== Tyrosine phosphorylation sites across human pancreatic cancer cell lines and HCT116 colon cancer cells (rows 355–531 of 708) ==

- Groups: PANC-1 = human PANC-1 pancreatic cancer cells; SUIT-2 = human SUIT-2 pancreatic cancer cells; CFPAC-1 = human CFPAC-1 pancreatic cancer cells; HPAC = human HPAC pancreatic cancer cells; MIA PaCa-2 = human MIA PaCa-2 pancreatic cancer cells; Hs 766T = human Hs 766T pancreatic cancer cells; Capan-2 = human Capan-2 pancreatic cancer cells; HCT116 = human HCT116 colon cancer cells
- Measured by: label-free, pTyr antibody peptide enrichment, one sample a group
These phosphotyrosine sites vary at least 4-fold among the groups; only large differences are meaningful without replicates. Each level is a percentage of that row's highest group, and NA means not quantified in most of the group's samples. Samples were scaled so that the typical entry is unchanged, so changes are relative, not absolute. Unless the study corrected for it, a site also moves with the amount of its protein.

gene,residue,accession,name,PANC-1,SUIT-2,CFPAC-1,HPAC,MIA PaCa-2,Hs 766T,Capan-2,HCT116
CTNND1,Y248,O60716,Catenin delta-1,2,NA,12,100,3,10,NA,NA
PLEKHA5,Y134,Q9HAU0,Pleckstrin homology domain-containing family A member 5,NA,NA,NA,100,NA,NA,6,NA
C6orf132,Y1142,Q5T0Z8,Uncharacterized protein C6orf132,NA,NA,9,88,5,NA,100,8
NME2/NME2P1,Y52,P22392,Nucleoside diphosphate kinase B,83,24,100,19,16,7,12,56
S100A11,Y30,P31949,Protein S100-A11,20,32,30,100,23,28,39,14
IL13RA1,Y405,P78552,Interleukin-13 receptor subunit alpha-1,18,8,3,11,9,100,9,NA
PDHA1/PDHA2,Y301,P08559,"Pyruvate dehydrogenase E1 component subunit alpha, somatic form, mitochondrial",NA,NA,100,5,NA,8,NA,20
IRS2,Y823,Q9Y4H2,Insulin receptor substrate 2,NA,15,NA,100,NA,NA,9,NA
KIRREL1,Y684,Q96J84,Kin of IRRE-like protein 1,NA,20,17,NA,25,100,38,21
RASAL2,Y786,Q9UJF2,Ras GTPase-activating protein nGAP,54,100,8,10,42,9,NA,NA
CPNE3,Y392,O75131,Copine-3,23,38,NA,13,39,29,18,100
OCLN,Y287,Q16625,Occludin,37,14,100,38,NA,NA,33,13
RPL27,Y49,P61353,Large ribosomal subunit protein eL27,100,34,27,NA,NA,NA,16,39
EPS8,Y602,Q12929,Epidermal growth factor receptor kinase substrate 8,NA,18,NA,100,6,NA,NA,NA
IRS2,Y742,Q9Y4H2,Insulin receptor substrate 2,NA,27,4,100,NA,NA,9,NA
EPHB2,Y780,P29323,Ephrin type-B receptor 2,24,NA,100,44,NA,NA,17,NA
VIM,Y30,P08670,Vimentin,100,67,13,NA,15,NA,NA,NA
NEDD9,Y166,Q14511,Enhancer of filamentation 1,NA,NA,26,14,100,33,NA,NA
CTTN,Y228,Q14247,Src substrate cortactin,NA,NA,NA,100,NA,NA,6,7
PLXNA1,Y1608,Q9UIW2,Plexin-A1,NA,NA,NA,13,7,100,NA,NA
PALS1,Y243,Q8N3R9,Protein PALS1,37,100,98,51,49,19,38,27
CRKL,Y251,P46109,Crk-like protein,58,56,23,13,100,82,61,67
MYO1E,Y989,Q12965,Unconventional myosin-Ie,19,NA,21,100,5,NA,NA,NA
AHNAK,Y964,Q09666,Neuroblast differentiation-associated protein AHNAK,29,29,21,100,46,NA,19,7
MYH9,Y754,P35579,Myosin-9,54,38,38,21,42,100,17,NA
CBL,Y700,P22681,E3 ubiquitin-protein ligase CBL,NA,20,7,NA,NA,100,NA,13
GPRC5B,Y376,Q9NZH0,G-protein coupled receptor family C group 5 member B,NA,NA,NA,6,20,100,13,NA
NECTIN2,Y454,Q92692,Nectin-2,12,12,NA,100,20,NA,28,NA
KRT18,Y36,P05783,"Keratin, type I cytoskeletal 18",42,35,19,100,73,36,37,26
MST1R,Y1238,Q04912,Macrophage-stimulating protein receptor,NA,63,22,NA,34,NA,100,44
HSP90AB1/HSP90AB2P,Y484,P08238,Heat shock protein HSP 90-beta,33,22,21,4,17,NA,NA,100
TAGLN2,Y8,P37802,Transgelin-2,21,14,40,100,NA,NA,35,17
PIK3R1,Y679,P27986,Phosphatidylinositol 3-kinase regulatory subunit alpha,NA,NA,NA,NA,NA,6,NA,100
CFL1/CFL2,Y82,P23528,Cofilin-1,38,100,33,27,42,28,21,45
SLC20A2,Y377,Q08357,Sodium-dependent phosphate transporter 2,NA,7,5,100,2,2,5,4
DCBLD1,Y621,Q8N8Z6,"Discoidin, CUB and LCCL domain-containing protein 1",7,29,NA,7,19,NA,6,100
EGFR,Y1110,P00533,Epidermal growth factor receptor,41,30,45,44,100,35,37,11
AFAP1L2,Y383,Q8N4X5,Actin filament-associated protein 1-like 2,100,71,8,NA,NA,NA,41,NA
MARVELD2,Y14,Q8N4S9,MARVEL domain-containing protein 2,9,NA,24,100,NA,NA,21,24
PI4KA,Y1154,P42356,Phosphatidylinositol 4-kinase alpha,NA,100,32,NA,43,NA,9,8
CD99L2,Y243,Q8TCZ2,CD99 antigen-like protein 2,NA,NA,NA,17,53,100,12,NA
MERTK,Y929,Q12866,Tyrosine-protein kinase Mer,100,NA,NA,24,39,51,22,NA
NEDD9,Y214,Q14511,Enhancer of filamentation 1,NA,NA,24,13,100,46,NA,NA
DAPK3,Y305,O43293,Death-associated protein kinase 3,42,55,6,23,100,49,7,92
ERBB2,Y1005,P04626,Receptor tyrosine-protein kinase erbB-2,NA,NA,NA,100,NA,NA,24,NA
TNS3,Y354,Q68CZ2,Tensin-3,99,100,37,17,78,84,65,NA
PIK3R2,Y464,O00459,Phosphatidylinositol 3-kinase regulatory subunit beta,40,48,90,8,100,54,83,92
ACTB/ACTG1/POTEE,Y218,P60709,"Actin, cytoplasmic 1",24,16,31,14,36,32,24,100
DLG1,Y760,Q12959,Disks large homolog 1,4,11,17,100,19,16,24,NA
MAPK7,Y221,Q13164,Mitogen-activated protein kinase 7,16,38,13,14,49,15,NA,100
INPPL1,Y1162,O15357,"Phosphatidylinositol 3,4,5-trisphosphate 5-phosphatase 2",11,64,29,100,22,99,45,NA
ITGB4,Y1492,P16144,Integrin beta-4,NA,13,NA,100,9,8,11,NA
MRPL58,Y49,Q14197,Large ribosomal subunit protein mL62,NA,NA,100,6,31,24,62,63
BCAR1,Y224,P56945,Breast cancer anti-estrogen resistance protein 1,59,39,20,5,59,100,38,21
CTNND1,Y296,O60716,Catenin delta-1,NA,NA,8,100,NA,NA,NA,NA
MAGI1,Y373,Q96QZ7,"Membrane-associated guanylate kinase, WW and PDZ domain-containing protein 1",22,93,7,30,100,NA,58,47
SGMS2,Y59,Q8NHU3,Phosphatidylcholine:ceramide cholinephosphotransferase 2,NA,23,48,100,NA,16,NA,20
ANXA11,Y482,P50995,Annexin A11,24,NA,66,100,13,33,47,17
CBL,Y674,P22681,E3 ubiquitin-protein ligase CBL,100,51,21,51,41,48,NA,NA
SCAMP3,Y83,O14828,Secretory carrier-associated membrane protein 3,16,8,10,26,NA,100,13,NA
BCAR1,Y664 and/or Y666,P56945,Breast cancer anti-estrogen resistance protein 1,NA,100,39,24,NA,61,NA,18
ANXA2/ANXA2P2,Y318,P07355,Annexin A2,NA,NA,100,86,NA,17,NA,NA
MAP4K5,Y31,Q9Y4K4,Mitogen-activated protein kinase kinase kinase kinase 5,NA,22,56,10,7,100,76,NA
DSG2,Y979,Q14126,Desmoglein-2,NA,12,57,99,46,100,51,54
PTK2B,Y579 and/or Y580,Q14289,Protein-tyrosine kinase 2-beta,NA,NA,63,27,18,13,100,NA
PARD3,Y388,Q8TEW0,Partitioning defective 3 homolog,NA,25,89,100,NA,NA,99,63
MTHFS,Y83,P49914,5-formyltetrahydrofolate cyclo-ligase,42,NA,100,30,NA,6,NA,36
CTNNA1,Y177,P35221,Catenin alpha-1,19,NA,18,35,NA,100,26,14
SLC38A2,Y30,Q96QD8,Sodium-coupled neutral amino acid symporter 2,NA,NA,17,26,10,100,NA,16
TKT,Y275,P29401,Transketolase,16,100,56,19,12,17,12,11
C11orf52,Y78,Q96A22,Uncharacterized protein C11orf52,NA,NA,NA,4,12,NA,100,44
DCBLD2,Y715,Q96PD2,"Discoidin, CUB and LCCL domain-containing protein 2",NA,22,NA,68,72,28,29,100
FXR1,Y477,P51114,RNA-binding protein FXR1,37,NA,NA,11,71,NA,NA,100
ABLIM3,Y487,O94929,Actin-binding LIM protein 3,100,NA,NA,59,13,6,NA,NA
GAB1,Y317,Q13480,GRB2-associated-binding protein 1,NA,NA,NA,100,10,6,9,NA
ACOT7,Y194,O00154,Cytosolic acyl coenzyme A thioester hydrolase,59,66,35,24,55,100,14,100
PLEKHA7,Y656,Q6IQ23,Pleckstrin homology domain-containing family A member 7,6,NA,29,70,NA,NA,100,NA
CDV3,Y244,Q9UKY7,Protein CDV3 homolog,NA,54,18,63,100,12,10,52
CCT8,Y436,P50990,T-complex protein 1 subunit theta,NA,NA,NA,11,NA,NA,NA,100
ARHGAP42,Y376,A6NI28,Rho GTPase-activating protein 42,7,45,NA,100,NA,NA,38,NA
HRH1,Y386,P35367,Histamine H1 receptor,NA,NA,NA,100,NA,73,12,NA
SLC4A7,Y44,Q9Y6M7,Sodium bicarbonate cotransporter 3,14,29,NA,100,2,30,11,NA
LDLR,Y828,P01130,Low-density lipoprotein receptor,NA,NA,NA,9,NA,100,19,NA
CLDN11,Y191,O75508,Claudin-11,NA,NA,NA,NA,8,100,8,NA
FRK,Y132,P42685,Tyrosine-protein kinase FRK,NA,NA,100,45,NA,NA,33,5
JAK1,Y1034,P23458,Tyrosine-protein kinase JAK1,9,19,18,63,10,100,17,14
AFAP1L2,Y54 and/or Y56,Q8N4X5,Actin filament-associated protein 1-like 2,32,NA,NA,NA,NA,100,20,NA
TJP2,Y426,Q9UDY2,Tight junction protein 2,8,9,12,100,15,5,14,14
PALS1,Y528,Q8N3R9,Protein PALS1,100,23,44,58,NA,7,NA,NA
NEDD9,Y629 and/or Y631,Q14511,Enhancer of filamentation 1,NA,NA,26,39,100,22,NA,NA
NT5C2,Y115,P49902,Cytosolic purine 5'-nucleotidase,100,24,56,NA,NA,37,51,NA
PKM,Y370,P14618,Pyruvate kinase PKM,29,13,37,66,48,21,100,47
MYH9,Y9,P35579,Myosin-9,26,100,24,56,NA,NA,NA,18
FAM83A,Y138,Q86UY5,Protein FAM83A,NA,NA,100,64,7,NA,NA,NA
DSG2,Y1013,Q14126,Desmoglein-2,NA,NA,100,NA,29,71,7,NA
CPD,Y1376,O75976,Carboxypeptidase D,15,22,100,61,13,81,NA,18
AXL,Y481,P30530,Tyrosine-protein kinase receptor UFO,29,19,45,43,100,23,39,10
LAMTOR1,Y40,Q6IAA8,Ragulator complex protein LAMTOR1,NA,NA,55,76,NA,100,39,20
ARHGAP42,Y792,A6NI28,Rho GTPase-activating protein 42,100,52,9,NA,NA,NA,40,10
EGFR/ERBB2/ERBB4,Y727,P00533,Epidermal growth factor receptor,11,20,24,100,66,69,44,NA
PECR,Y179,Q9BY49,Peroxisomal trans-2-enoyl-CoA reductase,8,NA,54,NA,3,7,100,12
PLXNA2,Y1605,O75051,Plexin-A2,NA,NA,NA,3,NA,100,NA,NA
ERBIN,Y920,Q96RT1,Erbin,NA,22,NA,100,NA,NA,26,NA
RASA1,Y460,P20936,Ras GTPase-activating protein 1,NA,NA,100,54,10,38,69,NA
ACTB/ACTG1,Y166,P60709,"Actin, cytoplasmic 1",18,59,77,31,NA,11,16,100
CPD,Y1344,O75976,Carboxypeptidase D,12,14,55,57,6,100,18,11
BAIAP2L1,Y293,Q9UHR4,BAR/IMD domain-containing adapter protein 2-like 1,5,7,14,100,NA,NA,42,NA
FNBP1L,Y291,Q5T0N5,Formin-binding protein 1-like,39,26,NA,100,16,67,9,20
EPHA2,Y628,P29317,Ephrin type-A receptor 2,19,32,41,35,20,100,83,9
SLC1A5,Y524,Q15758,Neutral amino acid transporter B(0),4,17,9,100,11,14,8,8
PLEKHA7,Y1011,Q6IQ23,Pleckstrin homology domain-containing family A member 7,8,NA,33,71,NA,NA,100,NA
ABLIM3,Y538,O94929,Actin-binding LIM protein 3,36,NA,NA,100,NA,4,28,NA
PHLDB2,Y567,Q86SQ0,Pleckstrin homology-like domain family B member 2,NA,18,7,100,75,16,NA,11
EPHA4/EPHA5/EPHA3,Y779,P54764,Ephrin type-A receptor 4,7,100,NA,34,NA,NA,NA,NA
TYRO3,Y849,Q06418,Tyrosine-protein kinase receptor TYRO3,36,13,NA,16,21,64,18,100
CTTN,Y154,Q14247,Src substrate cortactin,12,13,NA,100,11,7,11,NA
CPNE1,Y386,Q99829,Copine-1,25,19,NA,NA,NA,100,NA,NA
PLEKHA7,Y470,Q6IQ23,Pleckstrin homology domain-containing family A member 7,NA,NA,21,87,NA,NA,100,NA
DCBLD2,Y621,Q96PD2,"Discoidin, CUB and LCCL domain-containing protein 2",NA,21,32,100,31,NA,NA,43
LSR,Y551,Q86X29,Lipolysis-stimulated lipoprotein receptor,32,41,100,NA,9,NA,91,78
ITPRID2,Y732,P28290,Protein ITPRID2,NA,100,15,6,13,NA,11,62
PSMA2,Y57,P25787,Proteasome subunit alpha type-2,NA,82,100,43,25,28,46,60
DAB2IP,Y833,Q5VWQ8,Disabled homolog 2-interacting protein,NA,13,NA,NA,23,14,100,NA
FGFR1,Y653,P11362,Fibroblast growth factor receptor 1,4,45,NA,NA,NA,100,3,NA
KRT8,Y25,P05787,"Keratin, type II cytoskeletal 8",55,35,20,100,46,18,26,15
HSP90AB1,Y596,P08238,Heat shock protein HSP 90-beta,37,18,16,6,12,8,NA,100
ABL1/ABL2,Y393,P00519,Tyrosine-protein kinase ABL1,19,32,13,7,100,49,12,54
PDLIM1,Y321,O00151,PDZ and LIM domain protein 1,21,8,NA,88,12,100,35,22
PRAG1,Y489,Q86YV5,Inactive tyrosine-protein kinase PRAG1,74,100,8,38,98,44,30,49
TRIOBP,Y1945,Q9H2D6,TRIO and F-actin-binding protein,NA,NA,NA,100,NA,NA,NA,18
ARHGAP35,Y1087,Q9NRY4,Rho GTPase-activating protein 35,98,64,16,98,41,24,100,NA
PRDX1,Y194,Q06830,Peroxiredoxin-1,24,38,26,30,30,31,11,100
CTNNB1,Y654,P35222,Catenin beta-1,NA,NA,NA,NA,NA,100,NA,13
VCL,Y537,P18206,Vinculin,NA,100,NA,14,NA,NA,NA,NA
CLDN7,Y195,O95471,Claudin-7,NA,NA,93,100,10,NA,NA,45
DLG3,Y673,Q92796,Disks large homolog 3,NA,28,51,100,15,35,41,19
KIRREL1,Y704,Q96J84,Kin of IRRE-like protein 1,19,18,8,7,NA,100,5,NA
PLPP2,Y281,O43688,Phospholipid phosphatase 2,15,NA,NA,100,NA,NA,7,26
TAGLN2/TAGLN3,Y192,P37802,Transgelin-2,14,11,31,100,NA,3,10,8
AFAP1,Y353,Q8N556,Actin filament-associated protein 1,100,NA,NA,5,86,34,NA,NA
PTK6,Y342,Q13882,Protein-tyrosine kinase 6,17,NA,NA,100,NA,NA,44,NA
NRP1,Y920,O14786,Neuropilin-1,28,NA,100,83,20,39,53,8
MUC1,Y1209,P15941,Mucin-1,NA,NA,13,100,NA,NA,56,NA
TOM1L2,Y404,Q6ZVM7,TOM1-like protein 2,NA,NA,20,79,61,100,NA,22
EPHB4,Y774,P54760,Ephrin type-B receptor 4,NA,NA,21,84,NA,100,61,46
CBLB,Y889,Q13191,E3 ubiquitin-protein ligase CBL-B,NA,NA,NA,100,33,10,5,NA
OCIAD1,Y199,Q9NX40,OCIA domain-containing protein 1,100,NA,12,3,NA,NA,19,33
GPRC5C,Y414,Q9NQ84,G-protein coupled receptor family C group 5 member C,NA,6,NA,16,NA,NA,100,NA
DCBLD1,Y578,Q8N8Z6,"Discoidin, CUB and LCCL domain-containing protein 1",21,NA,NA,15,NA,NA,14,100
KRT8,Y437,P05787,"Keratin, type II cytoskeletal 8",62,45,21,100,47,NA,NA,54
PTPRB,Y1981,P23467,Receptor-type tyrosine-protein phosphatase beta,NA,NA,NA,NA,30,100,15,NA
PAG1,Y417,Q9NWQ8,Phosphoprotein associated with glycosphingolipid-enriched microdomains 1,NA,NA,NA,100,NA,NA,NA,17
BAG3,Y240 and/or Y247,O95817,BAG family molecular chaperone regulator 3,3,NA,NA,12,5,100,8,12
BCAR3,Y341,O75815,Breast cancer anti-estrogen resistance protein 3,31,18,NA,7,100,86,16,14
BCAR3,Y212,O75815,Breast cancer anti-estrogen resistance protein 3,NA,61,29,20,NA,100,NA,NA
H2BC13/H2BC14/H2BC15/…,Y41,Q99880,Histone H2B type 1-L,NA,31,NA,8,16,NA,19,100
MATR3,Y413,P43243,Matrin-3,99,56,NA,12,NA,NA,48,100
SLCO3A1,Y309,Q9UIG8,Solute carrier organic anion transporter family member 3A1,NA,5,9,48,NA,100,32,NA
TLN1,Y436,Q9Y490,Talin-1,54,100,10,50,73,79,19,9
FLOT1,Y203,O75955,Flotillin-1,NA,43,18,100,NA,NA,NA,NA
LMO7,Y185,Q8WWI1,LIM domain only protein 7,NA,100,9,34,67,66,15,NA
SLC15A1,Y697,P46059,Solute carrier family 15 member 1,NA,100,NA,8,NA,NA,NA,NA
CCDC88A,Y1799,Q3V6T2,Girdin,NA,NA,NA,100,24,14,17,NA
TNK1,Y77,Q13470,Non-receptor tyrosine-protein kinase TNK1,7,8,NA,6,NA,NA,7,100
PMEPA1,Y219,Q969W9,Protein TMEPAI,NA,NA,NA,18,NA,100,12,NA
EPS8,Y45,Q12929,Epidermal growth factor receptor kinase substrate 8,NA,18,34,65,6,NA,100,8
PKP4,Y1115,Q99569,Plakophilin-4,21,36,11,100,35,36,58,59
ARHGAP39,Y448,Q9C0H5,Rho GTPase-activating protein 39,NA,32,NA,100,17,22,22,63
EPHB4,Y614,P54760,Ephrin type-B receptor 4,NA,NA,NA,29,NA,100,30,15
ATP1A1,Y542,P05023,Sodium/potassium-transporting ATPase subunit alpha-1,NA,38,30,15,NA,NA,20,100
TNS1,Y1427,Q9HBL0,Tensin-1,NA,NA,NA,NA,36,100,NA,11
CRKL,Y132,P46109,Crk-like protein,25,44,50,34,100,70,51,43
DYRK1A,Y145,Q13627,Dual specificity tyrosine-phosphorylation-regulated kinase 1A,26,NA,76,16,NA,100,78,80
SHB,Y114,Q15464,SH2 domain-containing adapter protein B,NA,14,10,29,6,100,67,100
GAB1,Y406,Q13480,GRB2-associated-binding protein 1,NA,NA,NA,100,31,17,60,NA
GAB2,Y476,Q9UQC2,GRB2-associated-binding protein 2,22,14,NA,44,28,100,NA,NA
PFKP,Y651,Q01813,"ATP-dependent 6-phosphofructokinase, platelet type",NA,30,100,NA,NA,9,16,NA